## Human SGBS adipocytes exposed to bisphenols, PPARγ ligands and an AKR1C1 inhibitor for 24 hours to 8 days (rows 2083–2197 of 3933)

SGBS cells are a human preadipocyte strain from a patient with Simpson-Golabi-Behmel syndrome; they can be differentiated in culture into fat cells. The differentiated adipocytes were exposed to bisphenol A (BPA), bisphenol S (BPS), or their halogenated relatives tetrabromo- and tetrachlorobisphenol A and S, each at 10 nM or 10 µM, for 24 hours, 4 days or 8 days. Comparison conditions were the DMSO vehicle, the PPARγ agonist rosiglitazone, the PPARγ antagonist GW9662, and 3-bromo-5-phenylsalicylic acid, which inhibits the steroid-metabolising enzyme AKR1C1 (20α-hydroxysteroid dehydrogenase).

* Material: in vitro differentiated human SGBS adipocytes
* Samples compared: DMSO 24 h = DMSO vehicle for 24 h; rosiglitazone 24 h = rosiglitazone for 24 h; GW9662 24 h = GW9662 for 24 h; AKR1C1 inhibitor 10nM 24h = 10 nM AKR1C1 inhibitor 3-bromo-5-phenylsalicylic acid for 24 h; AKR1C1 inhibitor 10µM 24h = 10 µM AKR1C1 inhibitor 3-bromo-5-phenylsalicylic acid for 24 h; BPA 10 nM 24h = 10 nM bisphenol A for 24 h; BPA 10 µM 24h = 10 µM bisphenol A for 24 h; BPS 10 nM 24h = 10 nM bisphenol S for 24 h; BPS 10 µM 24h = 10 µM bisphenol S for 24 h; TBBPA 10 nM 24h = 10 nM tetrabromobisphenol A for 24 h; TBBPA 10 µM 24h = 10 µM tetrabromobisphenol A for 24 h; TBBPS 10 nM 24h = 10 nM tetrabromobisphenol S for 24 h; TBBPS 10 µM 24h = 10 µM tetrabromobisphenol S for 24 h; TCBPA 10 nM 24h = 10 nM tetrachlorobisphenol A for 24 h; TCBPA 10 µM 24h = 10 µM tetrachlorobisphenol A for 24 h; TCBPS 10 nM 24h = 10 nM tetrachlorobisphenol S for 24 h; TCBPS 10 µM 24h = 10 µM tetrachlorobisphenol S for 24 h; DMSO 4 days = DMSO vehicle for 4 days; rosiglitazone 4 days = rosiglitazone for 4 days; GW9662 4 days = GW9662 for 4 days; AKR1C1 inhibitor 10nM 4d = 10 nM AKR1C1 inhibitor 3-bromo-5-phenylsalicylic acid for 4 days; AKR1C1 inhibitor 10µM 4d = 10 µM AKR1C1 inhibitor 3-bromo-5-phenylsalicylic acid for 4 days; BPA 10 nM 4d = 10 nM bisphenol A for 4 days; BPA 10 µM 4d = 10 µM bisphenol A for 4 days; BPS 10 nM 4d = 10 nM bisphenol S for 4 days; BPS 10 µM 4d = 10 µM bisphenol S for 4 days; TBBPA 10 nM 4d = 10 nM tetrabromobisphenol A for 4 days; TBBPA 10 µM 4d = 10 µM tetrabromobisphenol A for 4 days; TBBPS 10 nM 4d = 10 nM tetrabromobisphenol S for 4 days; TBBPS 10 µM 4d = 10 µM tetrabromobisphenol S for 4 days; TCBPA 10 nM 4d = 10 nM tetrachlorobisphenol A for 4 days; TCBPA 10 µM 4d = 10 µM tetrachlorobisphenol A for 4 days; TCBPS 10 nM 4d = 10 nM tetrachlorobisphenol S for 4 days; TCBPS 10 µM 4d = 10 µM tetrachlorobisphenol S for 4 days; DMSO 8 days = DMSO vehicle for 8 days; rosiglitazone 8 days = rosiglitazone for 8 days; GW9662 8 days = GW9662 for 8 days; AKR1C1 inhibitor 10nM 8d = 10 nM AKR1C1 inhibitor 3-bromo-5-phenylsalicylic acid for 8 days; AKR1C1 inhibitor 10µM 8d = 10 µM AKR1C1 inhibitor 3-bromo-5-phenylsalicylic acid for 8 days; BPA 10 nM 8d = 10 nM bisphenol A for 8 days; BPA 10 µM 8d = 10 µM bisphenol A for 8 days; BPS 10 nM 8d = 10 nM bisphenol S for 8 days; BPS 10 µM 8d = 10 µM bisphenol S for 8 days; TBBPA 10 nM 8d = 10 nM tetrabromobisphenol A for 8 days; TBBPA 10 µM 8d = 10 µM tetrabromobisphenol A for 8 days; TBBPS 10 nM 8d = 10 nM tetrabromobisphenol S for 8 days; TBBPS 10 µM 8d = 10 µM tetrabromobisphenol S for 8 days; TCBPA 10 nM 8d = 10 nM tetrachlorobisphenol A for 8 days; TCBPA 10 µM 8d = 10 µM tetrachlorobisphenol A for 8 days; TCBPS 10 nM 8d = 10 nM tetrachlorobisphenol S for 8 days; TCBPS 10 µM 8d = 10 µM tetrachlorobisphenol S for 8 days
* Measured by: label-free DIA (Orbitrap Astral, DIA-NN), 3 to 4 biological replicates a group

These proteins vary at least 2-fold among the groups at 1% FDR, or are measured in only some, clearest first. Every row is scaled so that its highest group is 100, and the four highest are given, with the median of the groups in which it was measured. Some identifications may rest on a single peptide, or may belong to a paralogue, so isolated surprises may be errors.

* Phytanoyl-CoA dioxygenase domain-containing protein 1 (PHYHD1) | DMSO 8 days (100), BPA 10 nM 8d (94), TCBPS 10 nM 8d (92), TBBPS 10 nM 8d (90), median of 51 (64)
* Acyl-coenzyme A thioesterase 2, mitochondrial (ACOT2) | TBBPS 10 µM 8d (100), rosiglitazone 8 days (94), TCBPS 10 µM 8d (88), TBBPS 10 µM 4d (82), median of 51 (62)
* 5'-deoxynucleotidase HDDC2 (HDDC2) | TBBPS 10 µM 4d (100), TCBPS 10 µM 4d (92), rosiglitazone 8 days (92), BPS 10 µM 4d (90), median of 51 (67)
* Platelet-activating factor acetylhydrolase IB subunit alpha1 (PAFAH1B3) | BPA 10 µM 24h (100), BPS 10 nM 24h (75), TBBPA 10 nM 24h (75), TCBPA 10 nM 24h (74), median of 51 (31)
* Anthrax toxin receptor 1 (ANTXR1) | BPS 10 nM 8d (100), BPA 10 nM 8d (98), BPA 10 µM 8d (96), AKR1C1 inhibitor 10nM 8d (95), median of 51 (77)
* Vesicle-associated membrane protein 5 (VAMP5) | BPA 10 nM 4d (100), BPS 10 nM 8d (96), BPS 10 nM 4d (96), AKR1C1 inhibitor 10nM 4d (95), median of 51 (72)
* CXADR-like membrane protein (CLMP) | rosiglitazone 24 h (100), DMSO 24 h (98), TBBPA 10 µM 24h (82), TBBPA 10 µM 8d (81), median of 51 (64)
* Large ribosomal subunit protein mL55 (MRPL55) | TCBPA 10 µM 4d (100), BPS 10 µM 4d (97), rosiglitazone 4 days (96), TBBPS 10 nM 4d (95), median of 51 (83)
* Lamina-associated polypeptide 2, isoforms beta/gamma (TMPO) | TBBPA 10 µM 8d (100), TBBPA 10 µM 4d (86), TCBPA 10 µM 4d (85), TCBPA 10 nM 24h (79), median of 51 (67)
* Golgi integral membrane protein 4 (GOLIM4) | TBBPA 10 µM 4d (100), TCBPA 10 nM 24h (96), TCBPA 10 µM 8d (92), TBBPA 10 µM 24h (89), median of 51 (72)
* Prelamin-A/C (LMNA) | AKR1C1 inhibitor 10µM 24h (100), AKR1C1 inhibitor 10nM 24h (99), TBBPA 10 µM 8d (96), BPS 10 nM 24h (87), median of 51 (66)
* NAD-dependent protein deacetylase sirtuin-3, mitochondrial (SIRT3) | TBBPS 10 µM 8d (100), rosiglitazone 8 days (88), BPS 10 µM 8d (83), TBBPA 10 nM 8d (81), median of 51 (67)
* Major facilitator superfamily domain-containing protein 10 (MFSD10) | AKR1C1 inhibitor 10nM 8d (100), AKR1C1 inhibitor 10µM 8d (99), TBBPA 10 nM 8d (89), TBBPA 10 µM 8d (89), median of 51 (78)
* Ergosterol biosynthetic protein 28 homolog (ERG28) | TBBPA 10 µM 8d (100), TCBPA 10 µM 4d (98), AKR1C1 inhibitor 10nM 4d (93), TBBPS 10 µM 4d (91), median of 51 (70)
* Lysosomal-trafficking regulator (LYST) | BPA 10 nM 8d (100), BPS 10 nM 8d (97), BPA 10 µM 8d (93), TBBPS 10 nM 8d (93), median of 51 (70)
* Scavenger receptor class F member 2 (SCARF2) | TCBPA 10 µM 8d (100), TCBPA 10 µM 4d (97), TBBPA 10 µM 24h (95), TCBPA 10 nM 4d (94), median of 51 (80)
* Peptidyl-prolyl cis-trans isomerase FKBP9 (FKBP9) | BPA 10 nM 8d (100), GW9662 4 days (100), TCBPA 10 µM 8d (87), TBBPA 10 µM 4d (87), median of 51 (72)
* Large ribosomal subunit protein bL32m (MRPL32) | rosiglitazone 4 days (100), rosiglitazone 8 days (99), rosiglitazone 24 h (99), BPS 10 µM 8d (95), median of 51 (86)
* Cytochrome c oxidase assembly factor 7 (COA7) | TBBPS 10 µM 8d (100), TCBPS 10 µM 4d (84), TBBPS 10 µM 4d (72), TCBPS 10 µM 8d (59), median of 51 (44)
* Glutathione S-transferase Mu 4 (GSTM4) | TBBPS 10 µM 8d (100), TCBPS 10 µM 8d (90), rosiglitazone 8 days (78), TCBPA 10 nM 8d (75), median of 51 (60)
* Pre-mRNA-splicing regulator WTAP (WTAP) | AKR1C1 inhibitor 10nM 24h (100), AKR1C1 inhibitor 10µM 24h (87), TCBPS 10 µM 24h (81), DMSO 24 h (79), median of 51 (39)
* Transcription factor MafF (MAFF) | TBBPA 10 µM 8d (100), TCBPA 10 nM 24h (47), AKR1C1 inhibitor 10nM 24h (41), DMSO 4 days (38), median of 43 (25)
* Transmembrane protein 201 (TMEM201) | AKR1C1 inhibitor 10nM 24h (100), AKR1C1 inhibitor 10µM 24h (100), TBBPA 10 µM 24h (96), BPS 10 nM 24h (90), median of 51 (54)
* Protein mono-ADP-ribosyltransferase PARP9 (PARP9) | rosiglitazone 8 days (100), rosiglitazone 4 days (95), TCBPA 10 µM 4d (86), TCBPA 10 µM 8d (85), median of 51 (61)
* Non-receptor tyrosine-protein kinase TYK2 (TYK2) | AKR1C1 inhibitor 10nM 8d (100), TCBPA 10 nM 4d (99), TBBPS 10 nM 4d (98), TBBPA 10 nM 8d (97), median of 51 (83)
* UV excision repair protein RAD23 homolog B (RAD23B) | TCBPA 10 nM 4d (100), TBBPA 10 nM 4d (96), BPA 10 nM 4d (96), BPS 10 µM 4d (84), median of 51 (49)
* H/ACA ribonucleoprotein complex subunit 2 (NHP2) | AKR1C1 inhibitor 10µM 24h (100), AKR1C1 inhibitor 10nM 24h (97), TBBPS 10 µM 24h (84), TBBPA 10 µM 8d (83), median of 51 (60)
* Small ribosomal subunit protein bS1m (MRPS28) | TBBPS 10 µM 8d (100), TCBPS 10 µM 8d (97), rosiglitazone 4 days (95), AKR1C1 inhibitor 10µM 8d (95), median of 51 (80)
* Small ribosomal subunit protein uS15m (MRPS15) | TCBPS 10 µM 8d (100), TCBPS 10 µM 4d (96), AKR1C1 inhibitor 10µM 8d (94), TBBPS 10 µM 8d (93), median of 51 (80)
* Microfibrillar-associated protein 5 (MFAP5) | TBBPA 10 µM 8d (100), BPA 10 nM 24h (33), TCBPA 10 µM 8d (33), AKR1C1 inhibitor 10nM 24h (32), median of 51 (19)
* ADP-ribosylation factor-like protein 6 (ARL6) | DMSO 8 days (100), rosiglitazone 8 days (97), TCBPS 10 µM 8d (90), BPS 10 µM 8d (89), median of 51 (72)
* Transmembrane protein 14C (TMEM14C) | DMSO 24 h (100), TBBPA 10 nM 8d (88), GW9662 24 h (86), TCBPA 10 µM 8d (85), median of 51 (59)
* Keratinocyte-associated transmembrane protein 2 (KCT2) | BPA 10 µM 4d (100), DMSO 4 days (97), BPS 10 µM 4d (86), BPA 10 nM 4d (84), median of 51 (55)
* SLC35A4 upstream open reading frame protein (SLC35A4) | TBBPA 10 µM 8d (100), rosiglitazone 8 days (94), TBBPA 10 nM 4d (94), TCBPS 10 µM 8d (91), median of 51 (73)
* Transmembrane protein 160 (TMEM160) | TBBPA 10 µM 8d (100), TCBPA 10 µM 8d (83), TBBPA 10 µM 4d (75), AKR1C1 inhibitor 10µM 8d (73), median of 51 (57)
* Histone H2B type 1-J (H2BC11/H2BC21) | TBBPA 10 µM 8d (100), AKR1C1 inhibitor 10nM 8d (50), AKR1C1 inhibitor 10µM 24h (47), AKR1C1 inhibitor 10nM 24h (46), median of 51 (27)
* Peptidyl-prolyl cis-trans isomerase C (PPIC) | BPA 10 µM 8d (100), BPA 10 nM 8d (92), AKR1C1 inhibitor 10nM 8d (85), BPS 10 nM 8d (82), median of 51 (70)
* Phosphatidylinositol 4-kinase type 2-alpha (PI4K2A) | TBBPA 10 µM 8d (100), BPA 10 µM 8d (74), TCBPA 10 nM 24h (70), BPA 10 µM 4d (69), median of 51 (58)
* Catalase (CAT) | TBBPA 10 µM 8d (100), rosiglitazone 24 h (90), DMSO 24 h (86), BPA 10 nM 24h (85), median of 51 (58)
* Phospholipid scramblase 4 (PLSCR4) | TBBPA 10 µM 8d (100), AKR1C1 inhibitor 10nM 8d (96), BPA 10 nM 8d (92), BPA 10 µM 8d (90), median of 51 (70)
* Small ribosomal subunit protein uS12m (MRPS12) | TCBPS 10 µM 8d (100), rosiglitazone 4 days (96), rosiglitazone 8 days (93), DMSO 24 h (88), median of 51 (73)
* GRAM domain-containing protein 4 (GRAMD4) | TBBPS 10 nM 8d (100), TCBPS 10 nM 4d (100), BPA 10 µM 4d (99), TCBPA 10 nM 4d (98), median of 51 (83)
* Persulfide dioxygenase ETHE1, mitochondrial (ETHE1) | BPA 10 µM 24h (100), TCBPA 10 nM 24h (96), TBBPA 10 µM 24h (95), TBBPA 10 nM 24h (92), median of 51 (50)
* Ubiquitin carboxyl-terminal hydrolase MINDY-3 (MINDY3) | TBBPA 10 µM 8d (100), TCBPA 10 µM 8d (94), TBBPA 10 µM 4d (89), TCBPA 10 µM 4d (82), median of 51 (64)
* Nucleolar protein 58 (NOP58) | AKR1C1 inhibitor 10nM 24h (100), AKR1C1 inhibitor 10µM 24h (95), TBBPS 10 nM 24h (54), BPS 10 µM 24h (53), median of 51 (42)
* Cytochrome c oxidase assembly factor 8 (COA8) | rosiglitazone 8 days (100), TCBPS 10 nM 24h (94), BPS 10 µM 24h (93), DMSO 24 h (91), median of 51 (43)
* S-acyl fatty acid synthase thioesterase, medium chain (OLAH) | TCBPS 10 µM 8d (100), TCBPA 10 µM 8d (99), rosiglitazone 8 days (99), BPS 10 µM 8d (86), median of 51 (52)
* Protein mono-ADP-ribosyltransferase PARP12 (PARP12) | TBBPA 10 µM 8d (100), TCBPA 10 µM 8d (90), TBBPA 10 µM 4d (67), AKR1C1 inhibitor 10nM 8d (63), median of 51 (39)
* Tyrosine-protein phosphatase non-receptor type 14 (PTPN14) | TBBPA 10 µM 8d (100), TCBPA 10 µM 8d (86), BPS 10 µM 24h (86), TBBPA 10 µM 4d (80), median of 51 (63)
* Coiled-coil domain-containing protein 86 (CCDC86) | TBBPS 10 nM 24h (100), AKR1C1 inhibitor 10µM 24h (98), BPS 10 µM 24h (97), TCBPS 10 µM 24h (97), median of 51 (64)
* Protein AATF (AATF) | AKR1C1 inhibitor 10µM 24h (100), AKR1C1 inhibitor 10nM 24h (92), TBBPS 10 nM 24h (70), BPA 10 nM 24h (66), median of 51 (41)
* Sarcospan (SSPN) | TBBPA 10 µM 8d (100), AKR1C1 inhibitor 10nM 24h (76), TCBPA 10 µM 8d (59), AKR1C1 inhibitor 10µM 24h (59), median of 51 (40)
* Thyrotropin receptor (TSHR) | rosiglitazone 24 h (100), DMSO 24 h (68), GW9662 24 h (65), BPA 10 nM 24h (52), median of 12 (17)
* PRKC apoptosis WT1 regulator protein (PAWR) | TBBPA 10 µM 8d (100), TCBPA 10 µM 4d (73), TBBPA 10 µM 4d (71), DMSO 24 h (67), median of 51 (53)
* Adiponectin receptor protein 1 (ADIPOR1) | BPS 10 µM 24h (100), TBBPS 10 µM 24h (98), BPA 10 nM 24h (98), BPA 10 nM 8d (96), median of 51 (74)
* DNA replication licensing factor MCM4 (MCM4) | TCBPA 10 nM 8d (100), TBBPS 10 nM 4d (96), TBBPA 10 nM 8d (94), TBBPS 10 nM 8d (93), median of 50 (70)
* Secreted and transmembrane protein 1 (SECTM1) | GW9662 8 days (100), GW9662 4 days (61), DMSO 8 days (51), TCBPA 10 µM 8d (50), median of 39 (27)
* Poly(rC)-binding protein 3 (PCBP3) | rosiglitazone 24 h (100), DMSO 24 h (94), GW9662 24 h (87), BPS 10 µM 24h (75), median of 51 (51)
* von Willebrand factor A domain-containing protein 1 (VWA1) | GW9662 4 days (100), BPS 10 nM 8d (99), GW9662 8 days (98), BPA 10 µM 4d (96), median of 43 (54)
* Membrane-associated progesterone receptor component 1 (PGRMC1) | TBBPS 10 µM 8d (100), TBBPA 10 µM 8d (93), rosiglitazone 8 days (65), TCBPS 10 µM 8d (58), median of 51 (47)
* Lysosomal cobalamin transport escort protein LMBD1 (LMBRD1) | DMSO 8 days (100), BPA 10 nM 24h (85), GW9662 24 h (84), TBBPA 10 µM 8d (80), median of 51 (56)
* POTE ankyrin domain family member I (POTEI) | DMSO 24 h (100), AKR1C1 inhibitor 10µM 24h (90), BPA 10 nM 24h (87), GW9662 24 h (85), median of 51 (63)
* Calumenin (CALU) | DMSO 4 days (100), BPA 10 nM 4d (92), GW9662 4 days (74), TCBPA 10 nM 4d (71), median of 51 (43)
* LIM and cysteine-rich domains protein 1 (LMCD1) | AKR1C1 inhibitor 10nM 8d (100), TBBPA 10 µM 8d (97), BPA 10 nM 8d (97), AKR1C1 inhibitor 10nM 4d (95), median of 51 (70)
* Transmembrane and ubiquitin-like domain-containing protein 1 (TMUB1) | DMSO 4 days (100), TBBPA 10 nM 4d (99), TBBPS 10 µM 8d (98), TCBPA 10 nM 4d (96), median of 51 (63)
* Intersectin-2 (ITSN2) | rosiglitazone 8 days (100), rosiglitazone 24 h (86), TCBPS 10 µM 4d (83), TBBPS 10 µM 8d (83), median of 51 (75)
* Carbonic anhydrase 4 (CA4) | BPS 10 nM 8d (100), BPA 10 nM 8d (90), TCBPS 10 nM 8d (85), TBBPS 10 nM 8d (70), median of 40 (39)
* mRNA decay activator protein ZFP36L1 (ZFP36L1) | TBBPA 10 µM 8d (100), TBBPA 10 µM 4d (73), TCBPA 10 µM 8d (63), AKR1C1 inhibitor 10nM 8d (59), median of 51 (46)
* UDP-N-acetylglucosamine--dolichyl-phosphate N-acetylglucosaminephosphotransferase (DPAGT1) | TBBPA 10 µM 8d (100), TCBPA 10 µM 4d (87), TBBPA 10 µM 4d (78), AKR1C1 inhibitor 10µM 8d (74), median of 51 (57)
* Golgi apparatus membrane protein TVP23 homolog B (TVP23B) | TBBPA 10 µM 8d (100), rosiglitazone 24 h (56), TBBPA 10 µM 4d (55), DMSO 24 h (54), median of 51 (40)
* Ribonuclease P protein subunit p20 (POP7) | rosiglitazone 8 days (100), rosiglitazone 24 h (96), DMSO 24 h (95), GW9662 24 h (87), median of 51 (67)
* Glutamine-dependent NAD(+) synthetase (NADSYN1) | BPA 10 µM 8d (100), TBBPA 10 µM 8d (93), BPA 10 µM 4d (92), DMSO 8 days (91), median of 51 (77)
* Diacylglycerol O-acyltransferase 1 (DGAT1) | rosiglitazone 4 days (100), BPA 10 nM 24h (97), rosiglitazone 8 days (97), BPA 10 µM 24h (95), median of 51 (81)
* Calretinin (CALB2) | BPA 10 nM 4d (100), TCBPA 10 nM 4d (98), TBBPA 10 nM 4d (94), BPS 10 µM 4d (92), median of 51 (53)
* Patatin-like phospholipase domain-containing protein 7 (PNPLA7) | rosiglitazone 8 days (100), TCBPA 10 µM 8d (89), rosiglitazone 4 days (80), TBBPS 10 µM 8d (77), median of 51 (52)
* Elastin (ELN) | AKR1C1 inhibitor 10nM 24h (100), AKR1C1 inhibitor 10µM 24h (89), rosiglitazone 8 days (84), DMSO 24 h (64), median of 51 (45)
* Transmembrane protein 187 (TMEM187) | AKR1C1 inhibitor 10nM 8d (100), AKR1C1 inhibitor 10nM 24h (97), AKR1C1 inhibitor 10µM 24h (96), BPS 10 nM 24h (94), median of 50 (69)
* C2 domain-containing protein 5 (C2CD5) | TBBPA 10 µM 8d (100), TCBPA 10 µM 8d (86), BPS 10 nM 8d (84), BPA 10 nM 8d (82), median of 51 (63)
* UPF0729 protein C18orf32 (C18orf32) | TCBPS 10 µM 4d (100), TBBPS 10 µM 8d (89), rosiglitazone 4 days (88), TBBPA 10 µM 24h (88), median of 51 (69)
* Cardiotrophin-1 (CTF1) | rosiglitazone 8 days (100), TBBPS 10 µM 8d (95), TCBPS 10 µM 8d (90), AKR1C1 inhibitor 10nM 8d (87), median of 51 (59)
* Mapk-regulated corepressor-interacting protein 1 (MCRIP1) | TBBPS 10 µM 4d (100), BPS 10 µM 24h (99), TBBPS 10 µM 24h (99), TCBPS 10 µM 4d (93), median of 51 (72)
* Acylphosphatase-2 (ACYP2) | rosiglitazone 8 days (100), TBBPS 10 µM 8d (96), TCBPS 10 µM 8d (95), AKR1C1 inhibitor 10µM 8d (87), median of 51 (71)
* Cytosolic iron-sulfur assembly component 2A (CIAO2A) | TCBPA 10 µM 8d (100), TBBPS 10 µM 8d (96), rosiglitazone 8 days (92), TBBPA 10 µM 8d (88), median of 51 (61)
* Small ribosomal subunit protein mS26 (MRPS26) | rosiglitazone 8 days (100), rosiglitazone 4 days (93), TCBPA 10 nM 24h (90), BPS 10 µM 4d (90), median of 51 (79)
* CD151 antigen (CD151) | TBBPA 10 µM 8d (100), AKR1C1 inhibitor 10nM 8d (84), GW9662 4 days (79), BPS 10 µM 8d (78), median of 51 (65)
* MICOS complex subunit MIC10 (MICOS10) | TBBPA 10 µM 24h (100), TBBPA 10 nM 24h (89), AKR1C1 inhibitor 10nM 8d (87), BPA 10 µM 24h (85), median of 51 (61)
* Osteoclast-stimulating factor 1 (OSTF1) | TCBPS 10 µM 4d (100), BPA 10 nM 24h (84), TBBPS 10 µM 24h (82), TBBPS 10 µM 8d (80), median of 51 (56)
* Coenzyme Q-binding protein COQ10 homolog A, mitochondrial (COQ10A) | GW9662 8 days (100), TBBPS 10 nM 8d (99), TCBPS 10 nM 8d (98), TCBPA 10 nM 8d (96), median of 51 (60)
* Protein phosphatase 1 regulatory subunit 14A (PPP1R14A) | AKR1C1 inhibitor 10nM 4d (100), AKR1C1 inhibitor 10µM 24h (94), AKR1C1 inhibitor 10nM 24h (89), BPA 10 nM 24h (88), median of 51 (72)
* Plasminogen receptor (KT) (PLGRKT) | TBBPA 10 µM 8d (100), TCBPA 10 µM 8d (75), TBBPA 10 µM 4d (68), BPS 10 nM 4d (64), median of 51 (56)
* Platelet-derived growth factor receptor beta (PDGFRB) | TCBPA 10 µM 8d (100), TCBPA 10 µM 4d (95), TBBPA 10 µM 8d (90), AKR1C1 inhibitor 10nM 8d (86), median of 51 (66)
* TBC1 domain family member 2A (TBC1D2) | TBBPA 10 µM 8d (100), TCBPA 10 µM 8d (91), BPA 10 nM 8d (83), TCBPA 10 µM 4d (77), median of 51 (53)
* HLA class I histocompatibility antigen, C alpha chain (HLA-C) | rosiglitazone 8 days (100), rosiglitazone 4 days (77), TBBPA 10 µM 8d (76), DMSO 8 days (65), median of 51 (57)
* Ubiquitin-conjugating enzyme E2 variant 2 (UBE2V2) | TCBPS 10 µM 4d (100), TBBPS 10 µM 4d (99), TBBPS 10 µM 8d (88), TCBPS 10 µM 8d (87), median of 51 (64)
* Coiled-coil domain-containing protein 80 (CCDC80) | AKR1C1 inhibitor 10nM 24h (100), GW9662 4 days (98), TBBPA 10 µM 8d (97), AKR1C1 inhibitor 10µM 24h (92), median of 51 (68)
* Calcium load-activated calcium channel (TMCO1) | TBBPA 10 µM 8d (100), TBBPA 10 µM 4d (75), rosiglitazone 8 days (74), TCBPA 10 µM 8d (73), median of 51 (58)
* Mitoguardin 2 (MIGA2) | TCBPA 10 nM 4d (100), TCBPS 10 µM 4d (99), AKR1C1 inhibitor 10nM 8d (97), AKR1C1 inhibitor 10µM 8d (96), median of 51 (84)
* F-box only protein 17 (FBXO17) | GW9662 8 days (100), BPA 10 µM 8d (92), TBBPA 10 nM 8d (91), BPS 10 µM 8d (91), median of 51 (71)
* Adenylate cyclase type 9 (ADCY9) | AKR1C1 inhibitor 10nM 8d (100), BPS 10 nM 8d (94), TCBPA 10 nM 8d (93), TCBPS 10 nM 8d (91), median of 51 (67)
* Cilia- and flagella-associated protein 20 (CFAP20) | rosiglitazone 24 h (100), DMSO 24 h (99), TCBPA 10 µM 24h (98), TBBPS 10 µM 24h (89), median of 51 (68)
* Ribulose-phosphate 3-epimerase (RPE) | BPS 10 nM 24h (100), BPA 10 µM 24h (95), TBBPA 10 nM 24h (50), TCBPA 10 nM 24h (45), median of 51 (21)
* Brain acid soluble protein 1 (BASP1) | TBBPA 10 µM 8d (100), BPA 10 nM 24h (90), BPS 10 µM 24h (83), AKR1C1 inhibitor 10µM 24h (83), median of 51 (63)
* Protein phosphatase 1 regulatory subunit 3D (PPP1R3D) | TCBPA 10 µM 8d (100), TCBPA 10 µM 4d (98), TBBPA 10 µM 4d (94), DMSO 24 h (78), median of 51 (57)
* U3 small nucleolar RNA-associated protein 4 homolog (UTP4) | AKR1C1 inhibitor 10µM 24h (100), AKR1C1 inhibitor 10nM 24h (78), BPS 10 µM 24h (61), TBBPS 10 nM 24h (57), median of 51 (37)
* Adenylate cyclase type 5 (ADCY5) | AKR1C1 inhibitor 10nM 8d (100), AKR1C1 inhibitor 10µM 8d (79), BPA 10 µM 8d (77), GW9662 8 days (69), median of 31 (35)
* Bcl-2-related ovarian killer protein (BOK) | TCBPS 10 µM 8d (100), TBBPS 10 µM 4d (98), AKR1C1 inhibitor 10µM 4d (98), DMSO 24 h (98), median of 51 (86)
* Nucleus accumbens-associated protein 1 (NACC1) | GW9662 24 h (100), TBBPS 10 µM 8d (95), TCBPS 10 µM 24h (93), BPA 10 nM 24h (92), median of 51 (84)
* Sphingosine kinase 2 (SPHK2) | BPA 10 µM 8d (100), TCBPS 10 nM 8d (90), BPA 10 nM 8d (88), BPA 10 µM 4d (86), median of 51 (67)
* Small ribosomal subunit protein mS25 (MRPS25) | rosiglitazone 8 days (100), TCBPS 10 µM 8d (94), TBBPS 10 µM 4d (94), rosiglitazone 4 days (92), median of 51 (80)
* THO complex subunit 3 (THOC3) | DMSO 24 h (100), AKR1C1 inhibitor 10µM 24h (99), AKR1C1 inhibitor 10nM 24h (88), GW9662 24 h (86), median of 51 (52)
* Pleckstrin homology-like domain family A member 2 (PHLDA2) | TCBPA 10 nM 24h (100), TBBPA 10 µM 24h (83), BPS 10 µM 8d (81), BPS 10 µM 4d (69), median of 51 (48)
* Integral membrane protein GPR180 (GPR180) | TBBPS 10 µM 8d (100), TCBPS 10 µM 8d (95), TBBPS 10 µM 4d (89), rosiglitazone 8 days (88), median of 51 (64)
* Protein KRI1 homolog (KRI1) | BPS 10 µM 24h (100), TCBPA 10 nM 24h (100), TBBPS 10 µM 24h (98), TBBPS 10 nM 24h (92), median of 51 (66)
* Fumarylacetoacetase (FAH) | TCBPS 10 nM 8d (100), TCBPA 10 nM 8d (98), TBBPS 10 µM 8d (95), TCBPS 10 µM 8d (95), median of 51 (65)
* 5'-AMP-activated protein kinase catalytic subunit alpha-2 (PRKAA2) | TBBPS 10 µM 8d (100), rosiglitazone 8 days (98), TCBPS 10 µM 8d (88), AKR1C1 inhibitor 10µM 8d (83), median of 51 (54)